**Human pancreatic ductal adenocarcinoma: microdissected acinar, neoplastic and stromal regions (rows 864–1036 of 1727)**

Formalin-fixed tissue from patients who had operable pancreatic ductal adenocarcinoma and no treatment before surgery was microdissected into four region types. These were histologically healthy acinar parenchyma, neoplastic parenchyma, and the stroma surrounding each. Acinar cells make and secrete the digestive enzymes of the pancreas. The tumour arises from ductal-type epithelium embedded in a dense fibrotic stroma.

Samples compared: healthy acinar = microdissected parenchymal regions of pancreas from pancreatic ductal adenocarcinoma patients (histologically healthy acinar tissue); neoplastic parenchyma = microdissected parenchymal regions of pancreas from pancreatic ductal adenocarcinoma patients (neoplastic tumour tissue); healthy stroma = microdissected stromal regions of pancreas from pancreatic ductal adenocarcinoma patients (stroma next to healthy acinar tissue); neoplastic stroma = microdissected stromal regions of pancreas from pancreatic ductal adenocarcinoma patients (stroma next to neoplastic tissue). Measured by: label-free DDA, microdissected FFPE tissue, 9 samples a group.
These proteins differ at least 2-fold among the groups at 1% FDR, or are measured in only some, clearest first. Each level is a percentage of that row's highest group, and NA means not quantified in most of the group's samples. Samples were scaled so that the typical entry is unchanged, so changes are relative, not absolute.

FREM2 (FRAS1-related extracellular matrix protein 2) [Q5SZK8] — healthy acinar = 100, neoplastic parenchyma = 13, healthy stroma = NA, neoplastic stroma = NA
RFX1 (MHC class II regulatory factor RFX1) [P22670] — healthy acinar = 18, neoplastic parenchyma = 68, healthy stroma = NA, neoplastic stroma = 100
RDH10 (Retinol dehydrogenase 10) [Q8IZV5] — healthy acinar = 24, neoplastic parenchyma = 100, healthy stroma = 14, neoplastic stroma = 23
RPL13A (Large ribosomal subunit protein uL13) [P40429] — healthy acinar = 100, neoplastic parenchyma = 35, healthy stroma = 38, neoplastic stroma = 32
MSR1 (Macrophage scavenger receptor types I and II) [P21757] — healthy acinar = 15, neoplastic parenchyma = NA, healthy stroma = NA, neoplastic stroma = 100
SEC24D (Protein transport protein Sec24D) [O94855] — healthy acinar = 100, neoplastic parenchyma = 31, healthy stroma = 53, neoplastic stroma = 67
CLDN3 (Claudin-3) [O15551] — healthy acinar = 100, neoplastic parenchyma = 48, healthy stroma = 14, neoplastic stroma = 36
IGHV3-30 (Immunoglobulin heavy variable 3-30) [P01768] — healthy acinar = 32, neoplastic parenchyma = 41, healthy stroma = 57, neoplastic stroma = 100
LBP (Lipopolysaccharide-binding protein) [P18428] — healthy acinar = 23, neoplastic parenchyma = 19, healthy stroma = 97, neoplastic stroma = 100
EXOSC6 (Exosome complex component MTR3) [Q5RKV6] — healthy acinar = 94, neoplastic parenchyma = 100, healthy stroma = 30, neoplastic stroma = 24
UGT1A10 (UDP-glucuronosyltransferase 1A10) [Q9HAW8] — healthy acinar = 19, neoplastic parenchyma = 94, healthy stroma = 20, neoplastic stroma = 100
ZNF22 (Zinc finger protein 22) [P17026] — healthy acinar = 100, neoplastic parenchyma = 16, healthy stroma = 85, neoplastic stroma = NA
BYSL (Bystin) [Q13895] — healthy acinar = 85, neoplastic parenchyma = 100, healthy stroma = 27, neoplastic stroma = 46
MPRIP (Myosin phosphatase Rho-interacting protein) [Q6WCQ1] — healthy acinar = 36, neoplastic parenchyma = 33, healthy stroma = 66, neoplastic stroma = 100
RMDN3 (Regulator of microtubule dynamics protein 3) [Q96TC7] — healthy acinar = 100, neoplastic parenchyma = 22, healthy stroma = 34, neoplastic stroma = 37
HDGFL3 (Hepatoma-derived growth factor-related protein 3) [Q9Y3E1] — healthy acinar = 26, neoplastic parenchyma = 30, healthy stroma = 79, neoplastic stroma = 100
DHRS4 (Dehydrogenase/reductase SDR family member 4) [Q9BTZ2] — healthy acinar = 100, neoplastic parenchyma = 46, healthy stroma = 43, neoplastic stroma = 19
MIX23 (Protein MIX23) [Q4VC31] — healthy acinar = 85, neoplastic parenchyma = 100, healthy stroma = 28, neoplastic stroma = 19
TIAL1 (Nucleolysin TIAR) [Q01085] — healthy acinar = 15, neoplastic parenchyma = 22, healthy stroma = 84, neoplastic stroma = 100
CORO2A (Coronin-2A) [Q92828] — healthy acinar = 36, neoplastic parenchyma = 100, healthy stroma = 14, neoplastic stroma = 49
ISG20 (Interferon-stimulated gene 20 kDa protein) [Q96AZ6] — healthy acinar = 18, neoplastic parenchyma = 100, healthy stroma = 67, neoplastic stroma = 70
ADNP (Activity-dependent neuroprotector homeobox protein) [Q9H2P0] — healthy acinar = 17, neoplastic parenchyma = 68, healthy stroma = 24, neoplastic stroma = 100
ACSM3 (Acyl-coenzyme A synthetase ACSM3, mitochondrial) [Q53FZ2] — healthy acinar = 90, neoplastic parenchyma = 100, healthy stroma = 23, neoplastic stroma = 34
AP1S3 (AP-1 complex subunit sigma-3) [Q96PC3] — healthy acinar = 34, neoplastic parenchyma = 100, healthy stroma = 19, neoplastic stroma = 38
ARFGEF2 (Brefeldin A-inhibited guanine nucleotide-exchange protein 2) [Q9Y6D5] — healthy acinar = 100, neoplastic parenchyma = 74, healthy stroma = 35, neoplastic stroma = 30
IGHV5-51 (Immunoglobulin heavy variable 5-51) [A0A0C4DH38] — healthy acinar = 19, neoplastic parenchyma = 31, healthy stroma = 77, neoplastic stroma = 100
PTBP1 (Polypyrimidine tract-binding protein 1) [P26599] — healthy acinar = 100, neoplastic parenchyma = 58, healthy stroma = 40, neoplastic stroma = 33
IDH2 (Isocitrate dehydrogenase [NADP], mitochondrial) [P48735] — healthy acinar = 100, neoplastic parenchyma = 41, healthy stroma = 39, neoplastic stroma = 36
ERBB3 (Receptor tyrosine-protein kinase erbB-3) [P21860] — healthy acinar = 16, neoplastic parenchyma = 100, healthy stroma = NA, neoplastic stroma = NA
ADAMTS4 (A disintegrin and metalloproteinase with thrombospondin motifs 4) [O75173] — healthy acinar = 100, neoplastic parenchyma = 18, healthy stroma = 59, neoplastic stroma = 56
PTPN11 (Tyrosine-protein phosphatase non-receptor type 11) [Q06124] — healthy acinar = 26, neoplastic parenchyma = 29, healthy stroma = 94, neoplastic stroma = 100
GPD2 (Glycerol-3-phosphate dehydrogenase, mitochondrial) [P43304] — healthy acinar = 34, neoplastic parenchyma = 100, healthy stroma = 28, neoplastic stroma = 26
ABHD10 (Palmitoyl-protein thioesterase ABHD10, mitochondrial) [Q9NUJ1] — healthy acinar = 100, neoplastic parenchyma = 40, healthy stroma = 34, neoplastic stroma = 26
PSMG1 (Proteasome assembly chaperone 1) [O95456] — healthy acinar = 14, neoplastic parenchyma = 42, healthy stroma = 37, neoplastic stroma = 100
SKIC2 (Superkiller complex protein 2) [Q15477] — healthy acinar = 100, neoplastic parenchyma = 33, healthy stroma = 46, neoplastic stroma = 35
PXDN (Peroxidasin homolog) [Q92626] — healthy acinar = 35, neoplastic parenchyma = 25, healthy stroma = 51, neoplastic stroma = 100
GC (Vitamin D-binding protein) [P02774] — healthy acinar = 30, neoplastic parenchyma = 49, healthy stroma = 100, neoplastic stroma = 86
CIAO2B (Cytosolic iron-sulfur assembly component 2B) [Q9Y3D0] — healthy acinar = 19, neoplastic parenchyma = 21, healthy stroma = 53, neoplastic stroma = 100
GCG (Pro-glucagon) [P01275] — healthy acinar = 100, neoplastic parenchyma = 17, healthy stroma = 29, neoplastic stroma = 20
BPI (Bactericidal permeability-increasing protein) [P17213] — healthy acinar = 14, neoplastic parenchyma = 14, healthy stroma = 24, neoplastic stroma = 100
INPP4B (Inositol polyphosphate 4-phosphatase type II) [O15327] — healthy acinar = 19, neoplastic parenchyma = 100, healthy stroma = 39, neoplastic stroma = 55
NCKAP1L (Nck-associated protein 1-like) [P55160] — healthy acinar = 25, neoplastic parenchyma = 19, healthy stroma = 100, neoplastic stroma = 84
C2 (Complement C2) [P06681] — healthy acinar = 23, neoplastic parenchyma = 29, healthy stroma = 76, neoplastic stroma = 100
RPS27L (Ribosomal protein eS27-like) [Q71UM5] — healthy acinar = 100, neoplastic parenchyma = 23, healthy stroma = 31, neoplastic stroma = 36
GGT1 (Glutathione hydrolase 1 proenzyme) [P19440] — healthy acinar = 100, neoplastic parenchyma = 24, healthy stroma = 40, neoplastic stroma = 37
EPX (Eosinophil peroxidase) [P11678] — healthy acinar = 41, neoplastic parenchyma = 27, healthy stroma = 89, neoplastic stroma = 100
TMEM165 (Putative divalent cation/proton antiporter TMEM165) [Q9HC07] — healthy acinar = 34, neoplastic parenchyma = 100, healthy stroma = 19, neoplastic stroma = 32
SAA4 (Serum amyloid A-4 protein) [P35542] — healthy acinar = 19, neoplastic parenchyma = 45, healthy stroma = 100, neoplastic stroma = 85
RPS18 (Small ribosomal subunit protein uS13) [P62269] — healthy acinar = 100, neoplastic parenchyma = 56, healthy stroma = 46, neoplastic stroma = 35
AKAP17A (A-kinase anchor protein 17A) [Q02040] — healthy acinar = 16, neoplastic parenchyma = 30, healthy stroma = 55, neoplastic stroma = 100
SYTL1 (Synaptotagmin-like protein 1) [Q8IYJ3] — healthy acinar = 86, neoplastic parenchyma = 100, healthy stroma = 23, neoplastic stroma = 44
BPNT1 (3'(2'),5'-bisphosphate nucleotidase 1) [O95861] — healthy acinar = 44, neoplastic parenchyma = 100, healthy stroma = 28, neoplastic stroma = 31
RPS2 (Small ribosomal subunit protein uS5) [P15880] — healthy acinar = 100, neoplastic parenchyma = 50, healthy stroma = 46, neoplastic stroma = 47
NAA50 (N-alpha-acetyltransferase 50) [Q9GZZ1] — healthy acinar = 100, neoplastic parenchyma = 62, healthy stroma = 31, neoplastic stroma = 29
AHNAK (Neuroblast differentiation-associated protein AHNAK) [Q09666] — healthy acinar = 30, neoplastic parenchyma = 54, healthy stroma = 100, neoplastic stroma = 81
IGHV1-46 (Immunoglobulin heavy variable 1-46) [P01743] — healthy acinar = 19, neoplastic parenchyma = 20, healthy stroma = 32, neoplastic stroma = 100
AMY1A (Alpha-amylase 1) [P04745] — healthy acinar = 100, neoplastic parenchyma = 14, healthy stroma = 56, neoplastic stroma = 27
P3H1 (Prolyl 3-hydroxylase 1) [Q32P28] — healthy acinar = 43, neoplastic parenchyma = 29, healthy stroma = 83, neoplastic stroma = 100
RSU1 (Ras suppressor protein 1) [Q15404] — healthy acinar = 51, neoplastic parenchyma = 31, healthy stroma = 76, neoplastic stroma = 100
MARCKSL1 (MARCKS-related protein) [P49006] — healthy acinar = 19, neoplastic parenchyma = 100, healthy stroma = 41, neoplastic stroma = 19
AK2 (Adenylate kinase 2, mitochondrial) [P54819] — healthy acinar = 97, neoplastic parenchyma = 100, healthy stroma = 48, neoplastic stroma = 34
S100A4 (Protein S100-A4) [P26447] — healthy acinar = 23, neoplastic parenchyma = 34, healthy stroma = 85, neoplastic stroma = 100
PPIB (Peptidyl-prolyl cis-trans isomerase B) [P23284] — healthy acinar = 100, neoplastic parenchyma = 25, healthy stroma = 46, neoplastic stroma = 42
ALG5 (Dolichyl-phosphate beta-glucosyltransferase) [Q9Y673] — healthy acinar = 100, neoplastic parenchyma = 28, healthy stroma = 26, neoplastic stroma = 63
TYMP (Thymidine phosphorylase) [P19971] — healthy acinar = 19, neoplastic parenchyma = 34, healthy stroma = 59, neoplastic stroma = 100
PLCB3 (1-phosphatidylinositol 4,5-bisphosphate phosphodiesterase beta-3) [Q01970] — healthy acinar = 25, neoplastic parenchyma = 100, healthy stroma = 25, neoplastic stroma = 31
ABI3 (ABI gene family member 3) [Q9P2A4] — healthy acinar = 24, neoplastic parenchyma = 16, healthy stroma = 100, neoplastic stroma = 68
APOA1 (Apolipoprotein A-I) [P02647] — healthy acinar = 32, neoplastic parenchyma = 24, healthy stroma = 100, neoplastic stroma = 92
APOA2 (Apolipoprotein A-II) [P02652] — healthy acinar = 16, neoplastic parenchyma = 15, healthy stroma = 54, neoplastic stroma = 100
CAMK2D (Calcium/calmodulin-dependent protein kinase type II subunit delta) [Q13557] — healthy acinar = 32, neoplastic parenchyma = 100, healthy stroma = 48, neoplastic stroma = 43
SGPL1 (Sphingosine-1-phosphate lyase 1) [O95470] — healthy acinar = 49, neoplastic parenchyma = 100, healthy stroma = 32, neoplastic stroma = 37
UNC13D (Protein unc-13 homolog D) [Q70J99] — healthy acinar = 21, neoplastic parenchyma = 88, healthy stroma = 56, neoplastic stroma = 100
EMILIN2 (EMILIN-2) [Q9BXX0] — healthy acinar = 26, neoplastic parenchyma = 35, healthy stroma = 89, neoplastic stroma = 100
ARFIP2 (Arfaptin-2) [P53365] — healthy acinar = 77, neoplastic parenchyma = 100, healthy stroma = 14, neoplastic stroma = 28
GBP2 (Guanylate-binding protein 2) [P32456] — healthy acinar = 28, neoplastic parenchyma = 100, healthy stroma = 67, neoplastic stroma = 66
FAM83E (Protein FAM83E) [Q2M2I3] — healthy acinar = 100, neoplastic parenchyma = 19, healthy stroma = 64, neoplastic stroma = 69
RBM47 (RNA-binding protein 47) [A0AV96] — healthy acinar = 66, neoplastic parenchyma = 100, healthy stroma = 32, neoplastic stroma = 37
SCP2 (Sterol carrier protein 2) [P22307] — healthy acinar = 58, neoplastic parenchyma = 100, healthy stroma = 39, neoplastic stroma = 53
RIPK3 (Receptor-interacting serine/threonine-protein kinase 3) [Q9Y572] — healthy acinar = 15, neoplastic parenchyma = 100, healthy stroma = 15, neoplastic stroma = 91
PDE4D (3',5'-cyclic-AMP phosphodiesterase 4D) [Q08499] — healthy acinar = 27, neoplastic parenchyma = 33, healthy stroma = 73, neoplastic stroma = 100
PTGFRN (Prostaglandin F2 receptor negative regulator) [Q9P2B2] — healthy acinar = 67, neoplastic parenchyma = 25, healthy stroma = 100, neoplastic stroma = 78
SCPEP1 (Retinoid-inducible serine carboxypeptidase) [Q9HB40] — healthy acinar = 34, neoplastic parenchyma = 30, healthy stroma = 100, neoplastic stroma = 85
CLYBL (Citramalyl-CoA lyase, mitochondrial) [Q8N0X4] — healthy acinar = 100, neoplastic parenchyma = 65, healthy stroma = 56, neoplastic stroma = 15
DNAJB11 (DnaJ homolog subfamily B member 11) [Q9UBS4] — healthy acinar = 100, neoplastic parenchyma = 25, healthy stroma = 36, neoplastic stroma = 32
MNDA (Myeloid cell nuclear differentiation antigen) [P41218] — healthy acinar = 33, neoplastic parenchyma = 24, healthy stroma = 100, neoplastic stroma = 79
PKN2 (Serine/threonine-protein kinase N2) [Q16513] — healthy acinar = 51, neoplastic parenchyma = 100, healthy stroma = 36, neoplastic stroma = 26
MX2 (Interferon-induced GTP-binding protein Mx2) [P20592] — healthy acinar = 24, neoplastic parenchyma = 100, healthy stroma = 68, neoplastic stroma = 79
FAM3D (Protein FAM3D) [Q96BQ1] — healthy acinar = 16, neoplastic parenchyma = 75, healthy stroma = 34, neoplastic stroma = 100
ZNRD2 (Protein ZNRD2) [O60232] — healthy acinar = 100, neoplastic parenchyma = 62, healthy stroma = 14, neoplastic stroma = 53
IL36G (Interleukin-36 gamma) [Q9NZH8] — healthy acinar = 18, neoplastic parenchyma = 29, healthy stroma = 66, neoplastic stroma = 100
UBA5 (Ubiquitin-like modifier-activating enzyme 5) [Q9GZZ9] — healthy acinar = 100, neoplastic parenchyma = 25, healthy stroma = 30, neoplastic stroma = 39
TMEM205 (Transmembrane protein 205) [Q6UW68] — healthy acinar = 100, neoplastic parenchyma = 37, healthy stroma = 28, neoplastic stroma = 29
MGLL (Monoglyceride lipase) [Q99685] — healthy acinar = 21, neoplastic parenchyma = 100, healthy stroma = 38, neoplastic stroma = 25
TOM1 (Target of Myb1 membrane trafficking protein) [O60784] — healthy acinar = 33, neoplastic parenchyma = 100, healthy stroma = 85, neoplastic stroma = 75
PICALM (Phosphatidylinositol-binding clathrin assembly protein) [Q13492] — healthy acinar = 23, neoplastic parenchyma = 34, healthy stroma = 100, neoplastic stroma = 50
LAD1 (Ladinin-1) [O00515] — healthy acinar = 33, neoplastic parenchyma = 100, healthy stroma = 18, neoplastic stroma = 32
CYBRD1 (Plasma membrane ascorbate-dependent reductase CYBRD1) [Q53TN4] — healthy acinar = 28, neoplastic parenchyma = 16, healthy stroma = 100, neoplastic stroma = 66
P3H3 (Prolyl 3-hydroxylase 3) [Q8IVL6] — healthy acinar = 30, neoplastic parenchyma = 31, healthy stroma = 86, neoplastic stroma = 100
EIF2B2 (Translation initiation factor eIF2B subunit beta) [P49770] — healthy acinar = 100, neoplastic parenchyma = 57, healthy stroma = 35, neoplastic stroma = 31
CD36 (Platelet glycoprotein 4) [P16671] — healthy acinar = 100, neoplastic parenchyma = NA, healthy stroma = 75, neoplastic stroma = 26
HOGA1 (4-hydroxy-2-oxoglutarate aldolase, mitochondrial) [Q86XE5] — healthy acinar = 100, neoplastic parenchyma = 31, healthy stroma = 23, neoplastic stroma = 22
XRCC1 (DNA repair protein XRCC1) [P18887] — healthy acinar = 77, neoplastic parenchyma = 100, healthy stroma = 42, neoplastic stroma = 23
SEL1L (Protein sel-1 homolog 1) [Q9UBV2] — healthy acinar = 100, neoplastic parenchyma = 30, healthy stroma = 46, neoplastic stroma = 35
SULT1C2 (Sulfotransferase 1C2) [O00338] — healthy acinar = 31, neoplastic parenchyma = 100, healthy stroma = 25, neoplastic stroma = 33
NACC1 (Nucleus accumbens-associated protein 1) [Q96RE7] — healthy acinar = 17, neoplastic parenchyma = 48, healthy stroma = 100, neoplastic stroma = 42
MON2 (Protein MON2 homolog) [Q7Z3U7] — healthy acinar = 100, neoplastic parenchyma = 48, healthy stroma = 46, neoplastic stroma = 26
CDC27 (Cell division cycle protein 27 homolog) [P30260] — healthy acinar = 14, neoplastic parenchyma = 81, healthy stroma = NA, neoplastic stroma = 100
RBM39 (RNA-binding protein 39) [Q14498] — healthy acinar = 27, neoplastic parenchyma = 100, healthy stroma = 64, neoplastic stroma = 75
NOLC1 (Nucleolar and coiled-body phosphoprotein 1) [Q14978] — healthy acinar = 33, neoplastic parenchyma = 100, healthy stroma = 22, neoplastic stroma = 24
ADA2 (Adenosine deaminase 2) [Q9NZK5] — healthy acinar = 50, neoplastic parenchyma = 22, healthy stroma = 100, neoplastic stroma = 58
MARS1 (Methionine--tRNA ligase, cytoplasmic) [P56192] — healthy acinar = 100, neoplastic parenchyma = 48, healthy stroma = 33, neoplastic stroma = 34
IGHV1-3 (Immunoglobulin heavy variable 1-3) [A0A0C4DH29] — healthy acinar = 25, neoplastic parenchyma = 24, healthy stroma = 65, neoplastic stroma = 100
RPS3 (Small ribosomal subunit protein uS3) [P23396] — healthy acinar = 100, neoplastic parenchyma = 49, healthy stroma = 54, neoplastic stroma = 57
FUNDC2 (FUN14 domain-containing protein 2) [Q9BWH2] — healthy acinar = 100, neoplastic parenchyma = 41, healthy stroma = 45, neoplastic stroma = 18
EEF1G (Elongation factor 1-gamma) [P26641] — healthy acinar = 100, neoplastic parenchyma = 45, healthy stroma = 39, neoplastic stroma = 37
PSMB5 (Proteasome subunit beta type-5) [P28074] — healthy acinar = 100, neoplastic parenchyma = 29, healthy stroma = 65, neoplastic stroma = 64
MT-CO3 (Cytochrome c oxidase subunit 3) [P00414] — healthy acinar = 77, neoplastic parenchyma = 100, healthy stroma = 24, neoplastic stroma = 23
IDH1 (Isocitrate dehydrogenase [NADP] cytoplasmic) [O75874] — healthy acinar = 48, neoplastic parenchyma = 100, healthy stroma = 42, neoplastic stroma = 49
SEPTIN7 (Septin-7) [Q16181] — healthy acinar = 42, neoplastic parenchyma = 49, healthy stroma = 100, neoplastic stroma = 92
SERPINA12 (Serpin A12) [Q8IW75] — healthy acinar = 29, neoplastic parenchyma = 28, healthy stroma = 94, neoplastic stroma = 100
HIBCH (3-hydroxyisobutyryl-CoA hydrolase, mitochondrial) [Q6NVY1] — healthy acinar = 100, neoplastic parenchyma = 73, healthy stroma = 34, neoplastic stroma = 46
ARL8B (ADP-ribosylation factor-like protein 8B) [Q9NVJ2] — healthy acinar = 25, neoplastic parenchyma = 28, healthy stroma = 61, neoplastic stroma = 100
ANXA1 (Annexin A1) [P04083] — healthy acinar = 27, neoplastic parenchyma = 57, healthy stroma = 100, neoplastic stroma = 87
CARMIL1 (F-actin-uncapping protein LRRC16A) [Q5VZK9] — healthy acinar = 26, neoplastic parenchyma = 100, healthy stroma = 32, neoplastic stroma = 56
HID1 (Protein HID1) [Q8IV36] — healthy acinar = 100, neoplastic parenchyma = 81, healthy stroma = 48, neoplastic stroma = 37
ABI3BP (Target of Nesh-SH3) [Q7Z7G0] — healthy acinar = 28, neoplastic parenchyma = 29, healthy stroma = 100, neoplastic stroma = 83
EIF2D (Eukaryotic translation initiation factor 2D) [P41214] — healthy acinar = 100, neoplastic parenchyma = 36, healthy stroma = 21, neoplastic stroma = 21
NID2 (Nidogen-2) [Q14112] — healthy acinar = 70, neoplastic parenchyma = 40, healthy stroma = 89, neoplastic stroma = 100
SHPK (Sedoheptulokinase) [Q9UHJ6] — healthy acinar = 100, neoplastic parenchyma = 23, healthy stroma = 64, neoplastic stroma = 28
CLPTM1 (Putative lipid scramblase CLPTM1) [O96005] — healthy acinar = 19, neoplastic parenchyma = 22, healthy stroma = 100, neoplastic stroma = 55
MRPL21 (Large ribosomal subunit protein bL21m) [Q7Z2W9] — healthy acinar = 100, neoplastic parenchyma = 89, healthy stroma = 29, neoplastic stroma = 30
FCGRT (IgG receptor FcRn large subunit p51) [P55899] — healthy acinar = 31, neoplastic parenchyma = 21, healthy stroma = 100, neoplastic stroma = 63
ASPA (Aspartoacylase) [P45381] — healthy acinar = 23, neoplastic parenchyma = 22, healthy stroma = 100, neoplastic stroma = 56
RACK1 (Small ribosomal subunit protein RACK1) [P63244] — healthy acinar = 100, neoplastic parenchyma = 40, healthy stroma = 40, neoplastic stroma = 45
FNBP1 (Formin-binding protein 1) [Q96RU3] — healthy acinar = 47, neoplastic parenchyma = 21, healthy stroma = 100, neoplastic stroma = 86
FHL3 (Four and a half LIM domains protein 3) [Q13643] — healthy acinar = 22, neoplastic parenchyma = 18, healthy stroma = 58, neoplastic stroma = 100
SLC4A1 (Band 3 anion transport protein) [P02730] — healthy acinar = 37, neoplastic parenchyma = 17, healthy stroma = 100, neoplastic stroma = 23
S100A14 (Protein S100-A14) [Q9HCY8] — healthy acinar = 25, neoplastic parenchyma = 100, healthy stroma = 25, neoplastic stroma = 35
MTARC2 (Mitochondrial amidoxime reducing component 2) [Q969Z3] — healthy acinar = 100, neoplastic parenchyma = 20, healthy stroma = 35, neoplastic stroma = 29
MYBBP1A (Myb-binding protein 1A) [Q9BQG0] — healthy acinar = 85, neoplastic parenchyma = 100, healthy stroma = 31, neoplastic stroma = 61
GUCY1B1 (Guanylate cyclase soluble subunit beta-1) [Q02153] — healthy acinar = 52, neoplastic parenchyma = 14, healthy stroma = 72, neoplastic stroma = 100
PDXP (Chronophin) [Q96GD0] — healthy acinar = 36, neoplastic parenchyma = 18, healthy stroma = 63, neoplastic stroma = 100
EPS8L1 (Epidermal growth factor receptor kinase substrate 8-like protein 1) [Q8TE68] — healthy acinar = 36, neoplastic parenchyma = 100, healthy stroma = 24, neoplastic stroma = 30
ACADVL (Very long-chain specific acyl-CoA dehydrogenase, mitochondrial) [P49748] — healthy acinar = 100, neoplastic parenchyma = 43, healthy stroma = 43, neoplastic stroma = 34
SPTBN4 (Spectrin beta chain, non-erythrocytic 4) [Q9H254] — healthy acinar = 22, neoplastic parenchyma = 22, healthy stroma = 100, neoplastic stroma = 76
COL16A1 (Collagen alpha-1(XVI) chain) [Q07092] — healthy acinar = 16, neoplastic parenchyma = 79, healthy stroma = 100, neoplastic stroma = 99
HCLS1 (Hematopoietic lineage cell-specific protein) [P14317] — healthy acinar = 29, neoplastic parenchyma = 27, healthy stroma = 100, neoplastic stroma = 54
SARS2 (Serine--tRNA ligase, mitochondrial) [Q9NP81] — healthy acinar = 98, neoplastic parenchyma = 100, healthy stroma = 27, neoplastic stroma = 21
GMDS (GDP-mannose 4,6 dehydratase) [O60547] — healthy acinar = 51, neoplastic parenchyma = 100, healthy stroma = 79, neoplastic stroma = 30
ALG6 (Dolichyl pyrophosphate Man9GlcNAc2 alpha-1,3-glucosyltransferase) [Q9Y672] — healthy acinar = 100, neoplastic parenchyma = 33, healthy stroma = 32, neoplastic stroma = NA
UTP6 (U3 small nucleolar RNA-associated protein 6 homolog) [Q9NYH9] — healthy acinar = 20, neoplastic parenchyma = 100, healthy stroma = NA, neoplastic stroma = NA
PWP2 (Periodic tryptophan protein 2 homolog) [Q15269] — healthy acinar = 97, neoplastic parenchyma = 100, healthy stroma = 27, neoplastic stroma = 45
PTPRC (Receptor-type tyrosine-protein phosphatase C) [P08575] — healthy acinar = 24, neoplastic parenchyma = 18, healthy stroma = 100, neoplastic stroma = 67
SETMAR (Histone-lysine N-methyltransferase SETMAR) [Q53H47] — healthy acinar = 76, neoplastic parenchyma = 27, healthy stroma = 100, neoplastic stroma = NA
PRDX1 (Peroxiredoxin-1) [Q06830] — healthy acinar = 34, neoplastic parenchyma = 53, healthy stroma = 100, neoplastic stroma = 97
TTC7A (Tetratricopeptide repeat protein 7A) [Q9ULT0] — healthy acinar = NA, neoplastic parenchyma = 17, healthy stroma = 54, neoplastic stroma = 100
PLAUR (Urokinase plasminogen activator surface receptor) [Q03405] — healthy acinar = NA, neoplastic parenchyma = 16, healthy stroma = 74, neoplastic stroma = 100
SRP68 (Signal recognition particle subunit SRP68) [Q9UHB9] — healthy acinar = 100, neoplastic parenchyma = 28, healthy stroma = 39, neoplastic stroma = 31
HSP90AA2P (Heat shock protein HSP 90-alpha A2) [Q14568] — healthy acinar = 38, neoplastic parenchyma = 17, healthy stroma = 100, neoplastic stroma = 50
MRPL43 (Large ribosomal subunit protein mL43) [Q8N983] — healthy acinar = 64, neoplastic parenchyma = 100, healthy stroma = 56, neoplastic stroma = 15
ACOT11 (Acyl-coenzyme A thioesterase 11) [Q8WXI4] — healthy acinar = 27, neoplastic parenchyma = 100, healthy stroma = 62, neoplastic stroma = 72
POF1B (Protein POF1B) [Q8WVV4] — healthy acinar = 32, neoplastic parenchyma = 100, healthy stroma = 73, neoplastic stroma = 63
BNIP1 (Vesicle transport protein SEC20) [Q12981] — healthy acinar = 100, neoplastic parenchyma = 64, healthy stroma = 24, neoplastic stroma = 25
QPRT (Nicotinate-nucleotide pyrophosphorylase [carboxylating]) [Q15274] — healthy acinar = 100, neoplastic parenchyma = 19, healthy stroma = 93, neoplastic stroma = 43
PPP1R14A (Protein phosphatase 1 regulatory subunit 14A) [Q96A00] — healthy acinar = 29, neoplastic parenchyma = 18, healthy stroma = NA, neoplastic stroma = 100
SLC4A4 (Electrogenic sodium bicarbonate cotransporter 1) [Q9Y6R1] — healthy acinar = 100, neoplastic parenchyma = 43, healthy stroma = 21, neoplastic stroma = 20
ITPKC (Inositol-trisphosphate 3-kinase C) [Q96DU7] — healthy acinar = 24, neoplastic parenchyma = 30, healthy stroma = 100, neoplastic stroma = 80
FARSA (Phenylalanine--tRNA ligase alpha subunit) [Q9Y285] — healthy acinar = 100, neoplastic parenchyma = 57, healthy stroma = 47, neoplastic stroma = 40
RPL22 (Large ribosomal subunit protein eL22) [P35268] — healthy acinar = 100, neoplastic parenchyma = 53, healthy stroma = 44, neoplastic stroma = 45
PPIG (Peptidyl-prolyl cis-trans isomerase G) [Q13427] — healthy acinar = 43, neoplastic parenchyma = 100, healthy stroma = 22, neoplastic stroma = 36
NT5E (5'-nucleotidase) [P21589] — healthy acinar = 21, neoplastic parenchyma = 20, healthy stroma = 100, neoplastic stroma = 94
RPL13 (Large ribosomal subunit protein eL13) [P26373] — healthy acinar = 100, neoplastic parenchyma = 35, healthy stroma = 38, neoplastic stroma = 36
SLC67A1 (Solute carrier family 67 member A1) [Q96BI1] — healthy acinar = 20, neoplastic parenchyma = 100, healthy stroma = 42, neoplastic stroma = 37